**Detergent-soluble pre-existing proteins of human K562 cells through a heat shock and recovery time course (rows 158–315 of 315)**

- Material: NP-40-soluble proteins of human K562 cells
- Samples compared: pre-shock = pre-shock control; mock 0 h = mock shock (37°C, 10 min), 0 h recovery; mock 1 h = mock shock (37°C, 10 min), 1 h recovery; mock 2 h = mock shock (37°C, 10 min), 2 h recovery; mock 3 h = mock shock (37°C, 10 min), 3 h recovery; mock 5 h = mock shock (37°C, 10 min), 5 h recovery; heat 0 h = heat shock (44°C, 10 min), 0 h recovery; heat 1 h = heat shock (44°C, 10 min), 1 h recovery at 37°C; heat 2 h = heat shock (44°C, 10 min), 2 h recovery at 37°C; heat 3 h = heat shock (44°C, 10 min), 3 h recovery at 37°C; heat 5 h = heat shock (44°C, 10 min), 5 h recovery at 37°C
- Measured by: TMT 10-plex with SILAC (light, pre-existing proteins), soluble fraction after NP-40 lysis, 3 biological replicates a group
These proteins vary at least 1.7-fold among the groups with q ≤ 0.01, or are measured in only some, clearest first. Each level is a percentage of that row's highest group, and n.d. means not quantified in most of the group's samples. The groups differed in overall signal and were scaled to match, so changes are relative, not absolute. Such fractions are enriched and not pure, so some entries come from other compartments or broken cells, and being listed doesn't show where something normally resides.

gene_name	description	pre-shock	mock 0 h	mock 1 h	mock 2 h	mock 3 h	mock 5 h	heat 0 h	heat 1 h	heat 2 h	heat 3 h	heat 5 h
GNL3L	Guanine nucleotide-binding protein-like 3-like protein	100	86	78	72	75	67	64	58	52	53	46
GNL3	Guanine nucleotide-binding protein-like 3	100	81	78	80	75	94	48	51	51	60	59
BPTF	Nucleosome-remodeling factor subunit BPTF	100	84	89	89	85	87	55	56	56	61	62
SMARCD1	SWI/SNF-related matrix-associated actin-dependent regulator of chromatin subfamily D member 1	100	89	94	91	93	97	56	69	76	80	78
TRNAU1AP	tRNA selenocysteine 1-associated protein 1	100	91	82	91	82	92	51	56	52	55	66
SETD2	Histone-lysine N-methyltransferase SETD2	100	87	89	86	90	89	49	56	64	57	63
RBM4	RNA-binding protein 4	100	85	76	82	85	91	50	48	50	47	56
FANCD2	Fanconi anemia group D2 protein	100	87	89	89	82	87	56	54	54	56	63
URB1	Nucleolar pre-ribosomal-associated protein 1	100	95	89	88	81	90	51	50	52	53	55
PARP12	Poly(ADP-ribose) polymerase family member 12	100	77	86	76	75	69	51	55	58	52	48
HEATR1	HEAT repeat-containing protein 1	94	100	85	83	88	82	63	54	52	62	58
PES1	Pescadillo homolog	100	92	82	91	87	88	52	53	52	62	61
CHD1	Chromodomain-helicase-DNA-binding protein 1	100	67	63	56	61	60	41	36	24	37	26
FOXK2	Forkhead box protein K2	100	85	85	91	91	87	47	54	62	63	73
ZNF326	DBIRD complex subunit ZNF326	100	91	93	89	90	96	55	62	64	57	72
YTHDC1	YTH domain-containing protein 1	100	79	86	82	75	82	46	50	49	51	73
ZBTB33	Transcriptional regulator Kaiso	100	79	76	81	79	78	48	51	55	58	58
RBM28	RNA-binding protein 28	100	64	70	78	73	87	45	51	49	49	69
HMG20B	SWI/SNF-related matrix-associated actin-dependent regulator of chromatin subfamily E member 1-related	100	99	87	95	79	90	39	64	51	52	56
TST	Thiosulfate sulfurtransferase	100	94	84	92	87	92	53	53	58	43	53
RNGTT	mRNA-capping enzyme	93	87	89	93	100	91	53	61	60	63	67
NDUFA4	Cytochrome c oxidase subunit NDUFA4	83	85	82	72	61	56	100	77	65	61	57
NOL9	Polynucleotide 5'-hydroxyl-kinase NOL9	100	83	78	92	78	95	44	46	45	58	61
SRBD1	S1 RNA-binding domain-containing protein 1	100	95	93	97	95	100	45	57	51	68	66
GSE1	Genetic suppressor element 1	100	91	84	85	93	83	56	59	61	63	67
TOP1	DNA topoisomerase 1	100	95	92	92	94	95	61	57	60	66	73
BAZ2A	Bromodomain adjacent to zinc finger domain protein 2A	100	83	93	90	75	84	40	55	60	58	71
RNPS1	RNA-binding protein with serine-rich domain 1	100	80	83	82	86	88	56	60	66	59	73
SETD1A	Histone-lysine N-methyltransferase SETD1A	100	94	89	95	83	93	48	54	49	62	65
ELL	RNA polymerase II elongation factor ELL	100	91	88	90	90	87	43	56	65	63	76
TRIM24	Transcription intermediary factor 1-alpha	100	91	88	82	70	81	49	48	55	58	57
XRCC1	DNA repair protein XRCC1	100	94	92	91	93	95	54	59	63	66	72
SATB2	DNA-binding protein SATB	100	96	90	93	82	91	50	59	64	69	74
U2SURP	U2 snRNP-associated SURP motif-containing protein	100	92	94	91	93	94	55	64	70	67	80
ZMYND8	MYND-type zinc finger-containing chromatin reader ZMYND8	100	89	82	80	72	76	51	57	59	58	68
NAB2	NGFI-A-binding protein 2	100	79	87	87	92	86	49	52	50	62	63
MORC3	MORC family CW-type zinc finger protein 3	100	95	89	92	89	88	64	61	61	60	57
ZNF318	Zinc finger protein 318	99	94	92	93	97	100	54	56	57	62	71
ARID2	AT-rich interactive domain-containing protein 2	100	83	89	87	89	89	49	58	63	64	67
ARID4B	AT-rich interactive domain-containing protein 4B	100	89	90	90	86	91	56	63	70	73	77
SMARCE1	SWI/SNF-related matrix-associated actin-dependent regulator of chromatin subfamily E member 1	89	100	79	81	95	84	45	53	59	64	76
KIF20B	Kinesin-like protein KIF20B	100	78	83	77	63	60	48	48	52	51	49
AKAP8L	A-kinase anchor protein 8-like	100	84	81	82	79	80	57	52	52	56	60
AKAP17A	A-kinase anchor protein 17A	92	86	87	80	90	100	42	49	50	63	62
HLTF	Helicase-like transcription factor	100	92	92	87	82	77	70	66	64	60	58
RRP1B	Ribosomal RNA processing protein 1 homolog B	88	84	87	94	93	100	51	57	65	66	62
SERINC1	Serine incorporator 1	78	76	66	51	49	49	100	80	69	63	61
RALY	RNA-binding protein Raly	100	91	86	95	88	93	64	69	67	57	75
SPEN	Msx2-interacting protein	100	90	89	91	87	85	52	58	61	69	66
ANP32E	Acidic leucine-rich nuclear phosphoprotein 32 family member E	100	80	90	94	76	88	54	40	46	44	42
DPF2	Zinc finger protein ubi-d4	100	93	89	94	95	93	58	64	68	76	68
INTS12	Integrator complex subunit 12	100	90	82	81	85	80	45	49	60	64	66
ERAL1	GTPase Era, mitochondrial	100	83	79	82	86	82	55	55	50	53	43
CLSPN	Claspin	100	88	83	80	78	72	57	60	60	57	50
MGA	MAX gene-associated protein	100	98	88	86	84	86	52	57	64	73	70
SMARCB1	SWI/SNF-related matrix-associated actin-dependent regulator of chromatin subfamily B member 1	100	88	91	92	89	96	46	50	53	56	73
IRF2BPL	Probable E3 ubiquitin-protein ligase IRF2BPL	100	87	82	86	79	87	50	69	75	78	88
MTIF2	Translation initiation factor IF-2, mitochondrial	100	86	88	88	91	95	61	66	67	57	66
MORC2	ATPase MORC2	100	85	91	94	93	96	56	62	62	62	69
MCRS1	Microspherule protein 1	100	87	87	86	92	87	47	51	58	61	61
CMIP	C-Maf-inducing protein	100	81	90	80	90	78	65	68	64	62	56
LRPPRC	Leucine-rich PPR motif-containing protein, mitochondrial	100	94	89	97	87	94	66	69	67	57	64
POGZ	Pogo transposable element with ZNF domain	100	79	84	79	79	79	51	53	58	58	67
SLU7	Pre-mRNA-splicing factor SLU7	100	84	88	82	81	82	52	56	56	64	65
CLK3	Dual-specificity protein kinase CLK3	100	69	84	80	95	84	40	43	47	53	49
TIMELESS	Protein timeless homolog	100	94	89	86	94	78	41	38	38	50	44
ATPAF1	ATP synthase mitochondrial F1 complex assembly factor 1	98	99	100	95	81	86	96	66	62	51	47
ZFC3H1	Zinc finger C3H1 domain-containing protein	100	91	98	89	97	94	54	62	66	63	62
SNIP1	Smad nuclear-interacting protein 1	100	93	93	91	92	98	48	61	67	64	58
GATAD2A	Transcriptional repressor p66-alpha	100	87	83	82	83	82	57	62	66	63	73
ZNF451	E3 SUMO-protein ligase ZNF451	100	81	86	89	87	90	49	50	52	56	65
PPP4R3B	Serine/threonine-protein phosphatase 4 regulatory subunit 3B	79	69	100	73	87	72	50	48	53	54	59
ARID1A	AT-rich interactive domain-containing protein 1A	100	89	86	82	92	81	53	58	64	66	73
GPATCH4	G patch domain-containing protein 4	100	83	85	84	83	85	54	45	50	58	66
CHD3	Chromodomain-helicase-DNA-binding protein 3	100	80	86	79	97	85	44	56	55	53	55
TOP3A	DNA topoisomerase 3-alpha	100	84	90	79	90	82	47	52	59	54	62
TAF4	Transcription initiation factor TFIID subunit 4	100	83	82	79	89	76	45	52	65	68	71
CD2BP2	CD2 antigen cytoplasmic tail-binding protein 2	94	85	86	93	100	94	55	51	60	65	74
MRPS23	Small ribosomal subunit protein mS23	93	96	86	91	100	89	56	60	65	61	70
POLB	DNA polymerase beta	100	86	92	91	87	91	48	56	58	62	64
TAF6	Transcription initiation factor TFIID subunit 6	100	79	75	84	78	99	45	50	53	52	68
RBM19	Probable RNA-binding protein 19	91	83	88	92	85	100	43	50	45	55	75
ACTR5	Actin-related protein 5	98	96	100	84	85	87	61	55	52	55	52
TARBP1	tRNA (guanosine(18)-2'-O)-methyltransferase TARBP1	100	44	85	48	44	81	88	76	73	79	57
TRA2B	Transformer-2 protein homolog beta	100	73	83	84	84	87	57	66	65	54	70
DNTTIP2	Deoxynucleotidyltransferase terminal-interacting protein 2	100	93	77	84	89	89	66	59	61	60	57
AMMECR1	Nuclear protein AMMECR1	100	82	90	84	88	87	53	58	58	63	59
USP28	Ubiquitin carboxyl-terminal hydrolase 28	100	90	80	74	78	77	48	49	49	58	43
PPP1R14A	Protein phosphatase 1 regulatory subunit 14A	45	75	60	64	75	62	69	82	81	81	100
TDP1	Tyrosyl-DNA phosphodiesterase 1	90	84	99	85	80	100	62	68	54	50	66
CTDP1	RNA polymerase II subunit A C-terminal domain phosphatase	100	93	86	85	78	78	56	58	61	62	68
GATAD2B	Transcriptional repressor p66-beta	100	97	95	78	93	83	54	63	66	67	72
SMARCC2	SWI/SNF complex subunit SMARCC2	100	96	84	84	89	83	50	64	64	67	76
UBR1	E3 ubiquitin-protein ligase UBR1	87	81	84	100	93	82	64	54	56	55	58
RRP15	RRP15-like protein	51	76	73	74	82	72	86	100	93	89	84
NOL8	Nucleolar protein 8	100	84	94	90	99	94	46	51	50	54	57
UBXN6	UBX domain-containing protein 6	100	89	95	90	88	91	78	67	63	73	56
CLP1	Polyribonucleotide 5'-hydroxyl-kinase Clp1	100	88	90	93	87	90	46	55	57	65	69
SH3BP5	SH3 domain-binding protein 5	91	92	84	77	68	56	97	100	93	95	89
MAGEA1	Melanoma-associated antigen 1	100	83	84	78	66	72	73	65	64	62	57
SCAF1	Splicing factor, arginine/serine-rich 19	100	79	84	81	82	79	57	54	56	70	58
PRPF38A	Pre-mRNA-splicing factor 38A	100	87	80	85	80	89	55	52	61	61	59
CABIN1	Calcineurin-binding protein cabin-1	100	95	91	89	88	96	57	66	68	83	80
SMARCAL1	SWI/SNF-related matrix-associated actin-dependent regulator of chromatin subfamily A-like protein 1	92	94	95	96	96	100	58	61	65	65	56
PRPF39	Pre-mRNA-processing factor 39	100	90	90	81	85	94	51	60	52	64	62
RGPD3	RanBP2-like and GRIP domain-containing protein 3	96	86	90	90	100	87	51	78	71	65	61
HOXB9	Homeobox protein Hox-B9	100	87	82	86	86	72	54	63	59	62	68
UBP1	Upstream-binding protein 1	100	87	85	85	81	87	65	67	60	67	56
WDR43	WD repeat-containing protein 43	55	81	68	73	67	68	100	82	96	95	95
PMS2	Mismatch repair endonuclease PMS2	100	85	78	89	80	85	57	50	44	61	64
RSF1	Remodeling and spacing factor 1	100	85	89	93	73	80	53	44	51	58	68
TRIM27	Zinc finger protein RFP	100	87	88	89	88	76	52	69	56	71	83
PDCD11	Protein RRP5 homolog	96	100	81	90	92	95	57	58	58	71	67
NSD3	Histone-lysine N-methyltransferase NSD3	100	100	86	81	93	91	69	58	51	76	80
SUMO1	Small ubiquitin-related modifier 1	100	88	96	88	79	91	57	67	75	62	75
BANF1	Barrier-to-autointegration factor	52	87	62	66	72	66	85	85	92	76	100
LEO1	RNA polymerase-associated protein LEO1	100	77	76	88	75	95	51	63	65	51	66
MRPS22	28S ribosomal protein S22, mitochondrial	100	84	91	88	86	91	61	78	67	57	59
HOXB4	Homeobox protein Hox-B4	66	71	100	70	72	57	42	48	53	52	55
MRPS7	28S ribosomal protein S7, mitochondrial	100	94	84	94	83	90	78	76	69	58	62
SAMD1	Atherin	100	87	82	84	77	78	58	55	65	68	65
IWS1	Protein IWS1 homolog	100	84	93	98	88	92	54	69	76	68	80
FIGNL1	Fidgetin-like protein 1	100	74	83	77	82	74	56	60	70	59	61
HMGB3	High mobility group protein B3	52	84	62	70	81	65	72	81	83	71	100
SSU72	RNA polymerase II subunit A C-terminal domain phosphatase SSU72	100	85	82	77	69	79	60	60	58	51	51
DHX34	Probable ATP-dependent RNA helicase DHX34	100	86	89	82	82	77	65	60	64	45	54
MTO1	5-taurinomethyluridine-[tRNA] synthase subunit MTO1, mitochondrial	100	93	84	78	72	75	64	61	56	52	46
ATF7IP	Activating transcription factor 7-interacting protein 1	100	77	81	70	84	76	50	63	68	62	67
PCGF6	Polycomb group RING finger protein 6	93	91	100	86	96	85	52	63	73	68	63
PAAF1	Proteasomal ATPase-associated factor 1	58	63	60	63	66	61	70	63	69	100	62
FTL	Ferritin light chain	70	98	77	70	71	49	93	100	95	79	99
DCP2	m7GpppN-mRNA hydrolase	100	82	92	85	88	89	65	73	64	57	73
BCOR	BCL-6 corepressor	100	91	90	70	86	69	52	51	50	61	43
RING1	E3 ubiquitin-protein ligase RING1	88	88	84	86	90	100	46	60	61	66	75
A0A087WUP2	Variable charge X-linked protein 3	44	88	73	87	95	77	86	80	98	81	100
ATP5IF1	ATPase inhibitor, mitochondrial	54	81	58	61	73	57	76	77	73	69	100
MRPS28	Small ribosomal subunit protein bS1m	76	100	71	77	84	75	66	63	66	53	78
DMAP1	DNA methyltransferase 1-associated protein 1	100	86	84	81	83	91	57	65	62	76	70
NUCB1	Nucleobindin-1	62	100	66	60	63	56	88	99	93	90	97
NDUFAF7	NADH dehydrogenase [ubiquinone] complex I, assembly factor 7	100	80	89	92	83	92	64	67	71	59	56
FPGS	Folylpolyglutamate synthase, mitochondrial	74	83	75	83	100	82	57	56	71	69	47
HMG20A	High mobility group protein 20A	68	97	100	77	84	76	52	60	61	64	76
GLA	Alpha-galactosidase A	55	59	53	64	66	60	67	62	63	100	62
KLF16	Krueppel-like factor 16	92	100	81	88	87	67	60	61	63	58	70
CCDC167	Coiled-coil domain-containing protein 167	54	77	69	73	79	62	60	78	71	63	100
ATG4B	Cysteine protease ATG4B	100	73	83	78	75	77	66	62	60	56	61
CHKA	Choline kinase alpha	90	87	81	79	56	70	100	92	82	95	87
DBR1	Lariat debranching enzyme	60	70	57	60	62	59	66	63	61	100	60
CKS1B	Cyclin-dependent kinases regulatory subunit 1	90	100	78	75	65	73	64	72	69	63	57
RELN	Reelin	80	86	60	62	80	54	89	75	75	100	72
PFDN1	Prefoldin subunit 1	53	80	65	70	75	63	71	71	81	81	100
ALDH1L2	Mitochondrial 10-formyltetrahydrofolate dehydrogenase	97	76	100	84	79	91	69	71	73	55	66
WAC	WW domain-containing adapter protein with coiled-coil	95	100	85	97	92	99	62	53	72	88	83
KIF22	Kinesin-like protein	100	85	80	77	75	82	64	72	57	59	57
ELF1	ETS-related transcription factor Elf-1	99	92	83	88	81	81	55	64	62	100	64
DIS3L	DIS3-like exonuclease 1	100	90	93	97	90	99	90	82	82	82	57
LYSMD3	LysM and putative peptidoglycan-binding domain-containing protein 3	73	78	73	73	56	90	100	76	75	83	77
TTC14	Tetratricopeptide repeat protein 14	100	79	74	74	78	80	57	62	64	60	67